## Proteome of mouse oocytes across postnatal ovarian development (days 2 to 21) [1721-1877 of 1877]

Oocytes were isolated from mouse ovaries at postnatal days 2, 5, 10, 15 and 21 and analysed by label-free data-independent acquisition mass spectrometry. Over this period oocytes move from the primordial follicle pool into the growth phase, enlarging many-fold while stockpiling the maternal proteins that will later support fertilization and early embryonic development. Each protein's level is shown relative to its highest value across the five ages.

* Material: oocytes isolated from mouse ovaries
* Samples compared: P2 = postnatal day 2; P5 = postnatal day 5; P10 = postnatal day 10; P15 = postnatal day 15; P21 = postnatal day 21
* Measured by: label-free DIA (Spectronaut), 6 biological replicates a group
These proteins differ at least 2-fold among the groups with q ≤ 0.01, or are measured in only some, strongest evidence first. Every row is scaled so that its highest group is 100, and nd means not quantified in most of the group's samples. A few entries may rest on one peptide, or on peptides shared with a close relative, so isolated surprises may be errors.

gene_name	name	P2	P5	P10	P15	P21
Necap1	Adaptin ear-binding coat-associated protein 1	100	54	46	47	44
Lclat1	Lysocardiolipin acyltransferase 1	42	100	99	81	72
Sirt2	NAD-dependent protein deacetylase sirtuin-2	54	42	51	95	100
Lsm1	U6 snRNA-associated Sm-like protein LSm1	50	80	93	76	100
Nup153	Nuclear pore complex protein Nup153	96	100	80	40	47
Ccdc9	Coiled-coil domain-containing protein 9	100	73	98	45	40
Rpa3	Replication protein A 14 kDa subunit	100	54	46	58	59
Gstm2	Glutathione S-transferase Mu 2	89	49	100	43	33
Tex30	Testis-expressed protein 30	100	27	26	36	22
Timm23	Mitochondrial import inner membrane translocase subunit Tim23	100	77	62	37	71
Acot13	Acyl-coenzyme A thioesterase 13	44	59	100	75	59
Tubgcp2	Gamma-tubulin complex component 2	98	46	60	95	100
Mlst8	Target of rapamycin complex subunit LST8	49	50	62	80	100
Tom1l1	TOM1-like protein 1	36	54	100	55	35
Acbd6	Acyl-CoA-binding domain-containing protein 6	100	55	65	47	52
Vipas39	Spermatogenesis-defective protein 39 homolog	47	91	100	80	80
Tbrg4	FAST kinase domain-containing protein 4	100	58	42	37	39
Srp54	Signal recognition particle subunit SRP54	100	63	58	53	45
Galt	Galactose-1-phosphate uridylyltransferase	90	100	98	49	64
Drap1	Dr1-associated corepressor	76	98	100	53	42
Fars2	Phenylalanine--tRNA ligase, mitochondrial	63	63	40	64	100
Yrdc	Threonylcarbamoyl-AMP synthase	100	60	66	38	42
Acaa2	3-ketoacyl-CoA thiolase, mitochondrial	66	29	82	100	99
Cox6b2	Cytochrome c oxidase subunit 6B2	41	80	100	80	49
Stx18	Syntaxin-18	66	46	63	82	100
C2cd2	C2 domain-containing protein 2	36	100	78	59	74
Gtf2h2	General transcription factor IIH subunit 2	100	37	38	37	50
Inpp5k	Inositol polyphosphate 5-phosphatase K	49	75	84	100	95
Hgh1	Protein HGH1 homolog	47	100	73	38	24
Sdf2	Stromal cell-derived factor 2	24	36	45	75	100
Tjp2	Tight junction protein 2	44	75	86	100	78
Nup160	Nuclear pore complex protein Nup160	100	49	50	33	36
Snap23	Synaptosomal-associated protein 23	48	95	84	100	71
Alkbh7	Alpha-ketoglutarate-dependent dioxygenase alkB homolog 7, mitochondrial	44	42	52	56	100
Bnc1	Zinc finger protein basonuclin-1	31	100	95	79	28
Ap1s1	AP-1 complex subunit sigma-1A	95	100	77	62	47
Kif1a	Kinesin-like protein KIF1A	100	52	41	54	45
Abcb9	ABC-type oligopeptide transporter ABCB9	40	100	85	71	83
Hddc2	5'-deoxynucleotidase HDDC2	100	46	46	57	53
Mnd1	Meiotic nuclear division protein 1 homolog	100	69	48	46	54
Dctpp1	dCTP pyrophosphatase 1	64	44	47	64	100
Cst3	Cystatin-C	20	80	100	97	72
Spcs1	Signal peptidase complex subunit 1	100	92	76	43	30
Ndufaf5	Arginine-hydroxylase NDUFAF5, mitochondrial	100	66	54	61	23
Ago2	Protein argonaute-2	23	63	100	37	24
Sil1	Nucleotide exchange factor SIL1	86	84	100	95	43
Alg1	Chitobiosyldiphosphodolichol beta-mannosyltransferase	100	64	71	42	75
Hikeshi	Protein Hikeshi	52	44	48	96	100
Cab39l	Calcium-binding protein 39-like	46	53	67	100	72
Naa20	N-alpha-acetyltransferase 20	92	100	82	47	49
Myo9b	Unconventional myosin-IXb	88	100	91	75	32
Srp19	Signal recognition particle 19 kDa protein	100	76	74	44	46
Sqstm1	Sequestosome-1	46	100	62	83	54
Spr	Sepiapterin reductase	82	100	80	47	73
Tmem33	Transmembrane protein 33	100	78	45	51	45
Gm18336	Predicted gene, 18336	48	81	100	60	51
Pawr	PRKC apoptosis WT1 regulator protein	100	54	47	72	59
Cmc1	COX assembly mitochondrial protein homolog	77	86	100	42	25
Them4	Acyl-coenzyme A thioesterase THEM4	100	28	25	52	29
Cetn2	Centrin-2	100	53	44	53	61
Atp5mk	ATP synthase F(0) complex subunit k, mitochondrial	100	61	47	49	41
Glo1	Lactoylglutathione lyase	100	42	46	39	44
Ppp1r10	Serine/threonine-protein phosphatase 1 regulatory subunit 10	100	62	49	58	59
Gmppa	Mannose-1-phosphate guanylyltransferase regulatory subunit alpha	100	84	72	43	40
Cops9	COP9 signalosome complex subunit 9	34	34	44	55	100
Pole4	DNA polymerase epsilon subunit 4	51	37	30	73	100
Scamp4	Secretory carrier-associated membrane protein 4	41	40	37	80	100
Trnt1	CCA tRNA nucleotidyltransferase 1, mitochondrial	100	54	49	23	32
Nup58	Nucleoporin p58/p45	100	49	42	23	25
Atp6v1d	V-type proton ATPase subunit D	100	65	48	76	70
Chaf1a	Chromatin assembly factor 1 subunit A	53	100	67	43	33
Fam8a1	Family with sequence similarity 8, member A1	43	60	60	100	81
Topbp1	DNA topoisomerase 2-binding protein 1	100	35	53	66	70
Eipr1	EARP and GARP complex-interacting protein 1	100	69	77	64	40
Scyl2	SCY1-like protein 2	24	70	100	84	71
Med9	Mediator of RNA polymerase II transcription subunit 9	100	40	37	28	44
Tdrd5	Tudor domain-containing protein 5	37	100	67	50	40
Anp32a	Acidic leucine-rich nuclear phosphoprotein 32 family member A	100	52	50	56	51
Mpi	Mannose-6-phosphate isomerase	41	54	63	89	100
Naa25	N-alpha-acetyltransferase 25, NatB auxiliary subunit	100	88	81	51	40
Txn2	Thioredoxin, mitochondrial	50	67	60	92	100
Pak2	Serine/threonine-protein kinase PAK 2	100	66	65	48	55
Col6a5	Collagen alpha-5(VI) chain	39	100	98	36	37
Jtb	Protein JTB	100	53	32	30	38
Csrp1	Cysteine and glycine-rich protein 1	70	100	67	42	71
Q91V76	Ester hydrolase C11orf54 homolog	100	43	40	52	51
Dync1li2	Cytoplasmic dynein 1 light intermediate chain 2	100	59	76	48	38
Ubxn6	UBX domain-containing protein 6	100	54	41	45	73
Ugcg	Ceramide glucosyltransferase	87	100	73	44	56
Cadm1	Cell adhesion molecule 1	76	57	56	100	45
Akap9	A-kinase anchor protein 9	38	57	59	100	94
Mkrn2	E3 ubiquitin-protein ligase makorin-2	100	66	66	63	49
Ndufaf7	Protein arginine methyltransferase NDUFAF7, mitochondrial	100	49	54	78	73
Fbxw11	F-box/WD repeat-containing protein 11	36	90	100	89	70
Timm8b	Mitochondrial import inner membrane translocase subunit Tim8 B	100	88	72	43	72
Exosc9	Exosome complex component RRP45	100	43	49	41	28
Kif1b	Kinesin-like protein KIF1B	75	100	85	52	49
Ankrd26	Ankyrin repeat domain-containing protein 26	35	59	61	77	100
Cnbp	CCHC-type zinc finger nucleic acid binding protein	86	100	89	54	46
Gpaa1	GPI-anchor transamidase component GPAA1	73	47	54	64	100
Cog3	Conserved oligomeric Golgi complex subunit 3	100	64	66	48	53
R3hdm1	R3H domain-containing 1	59	100	87	49	62
Lztfl1	Leucine zipper transcription factor-like protein 1	100	59	60	50	49
Fntb	Protein farnesyltransferase subunit beta	63	49	52	75	100
Sumo1	Small ubiquitin-related modifier 1	100	64	49	80	61
Cutc	Copper homeostasis protein cutC homolog	100	49	48	55	48
Txn	Thioredoxin	50	97	100	68	60
Arf6	ADP-ribosylation factor 6	58	44	52	100	88
Pcnt	Pericentrin	49	80	98	83	100
Pfn2	Profilin-2	100	41	64	62	69
Triap1	TP53-regulated inhibitor of apoptosis 1	100	47	40	34	55
Tial1	Nucleolysin TIAR	100	94	90	89	50
Dusp7	Dual specificity protein phosphatase 7	43	85	93	100	80
Cnep1r1	Nuclear envelope phosphatase-regulatory subunit 1	47	55	50	91	100
Bpnt1	3'(2'),5'-bisphosphate nucleotidase 1	100	55	70	53	32
Stk38l	Serine/threonine-protein kinase 38-like	100	43	51	64	51
Pld3	5'-3' exonuclease PLD3	46	64	64	80	100
Lpcat3	Lysophospholipid acyltransferase 5	100	95	68	61	49
Mcat	Malonyl-CoA-acyl carrier protein transacylase, mitochondrial	100	55	54	55	47
Plekha3	Pleckstrin homology domain-containing family A member 3	48	56	44	63	100
Ssr1	Translocon-associated protein subunit alpha	79	100	79	70	49
Exoc3	Exocyst complex component 3	100	76	92	73	38
Crls1	Cardiolipin synthase (CMP-forming)	74	46	85	100	98
Trafd1	TRAF-type zinc finger domain-containing protein 1	100	54	50	75	74
Bicd2	Protein bicaudal D homolog 2	41	78	61	78	100
Rwdd1	RWD domain-containing protein 1	82	61	42	80	100
Mmab	Corrinoid adenosyltransferase MMAB	58	38	39	53	100
Bnip3l	BCL2/adenovirus E1B 19 kDa protein-interacting protein 3-like	82	39	54	100	48
Pstk	L-seryl-tRNA(Sec) kinase	100	48	64	74	77
Pigt	GPI-anchor transamidase component PIGT	100	48	61	76	84
Chmp1b2	Charged multivesicular body protein 1B2	100	43	67	73	67
Sumf2	Inactive C-alpha-formylglycine-generating enzyme 2	100	40	46	94	73
Tmtc4	Protein O-mannosyl-transferase TMTC4	76	37	38	62	100
Ppp6r2	Serine/threonine-protein phosphatase 6 regulatory subunit 2	48	69	78	100	80
Fnta	Protein farnesyltransferase/geranylgeranyltransferase type-1 subunit alpha	77	42	51	59	100
Mob2	MOB kinase activator 2	100	56	67	54	35
Trip4	Activating signal cointegrator 1	100	76	58	65	48
Rabl6	Rab-like protein 6	51	100	89	47	47
Gigyf2	GRB10-interacting GYF protein 2	100	86	73	74	46
Tada2a	Transcriptional adapter 2-alpha	100	96	75	53	49
Map3k5	Mitogen-activated protein kinase kinase kinase 5	100	83	96	60	47
Ssu72	RNA polymerase II subunit A C-terminal domain phosphatase SSU72	100	78	79	61	49
Glyr1	Putative oxidoreductase GLYR1	100	77	85	45	36
Uhrf1bp1	UHRF1 (ICBP90)-binding protein 1	36	100	88	56	36
Gapvd1	GTPase-activating protein and VPS9 domain-containing protein 1	45	49	58	100	96
Agpat5	1-acyl-sn-glycerol-3-phosphate acyltransferase epsilon	75	56	46	69	100
Aldh1b1	Aldehyde dehydrogenase X, mitochondrial	47	39	48	56	100
Ppp1cb	Serine/threonine-protein phosphatase PP1-beta catalytic subunit	100	63	58	64	50
Fnbp1l	Formin-binding protein 1-like	49	56	54	71	100
Rpl36	Large ribosomal subunit protein eL36	100	92	77	59	50
Rab9a	Ras-related protein Rab-9A	100	83	72	78	43
Sin3b	Paired amphipathic helix protein Sin3b	50	60	68	65	100
Smpd1	Sphingomyelin phosphodiesterase	42	93	100	53	56
Dctn6	Dynactin subunit 6	87	82	91	100	45
Atg2a	Autophagy-related protein 2 homolog A	45	62	81	100	97
Acd	Adrenocortical dysplasia protein	97	100	48	70	74
Brme1	Break repair meiotic recombinase recruitment factor 1	80	49	55	97	100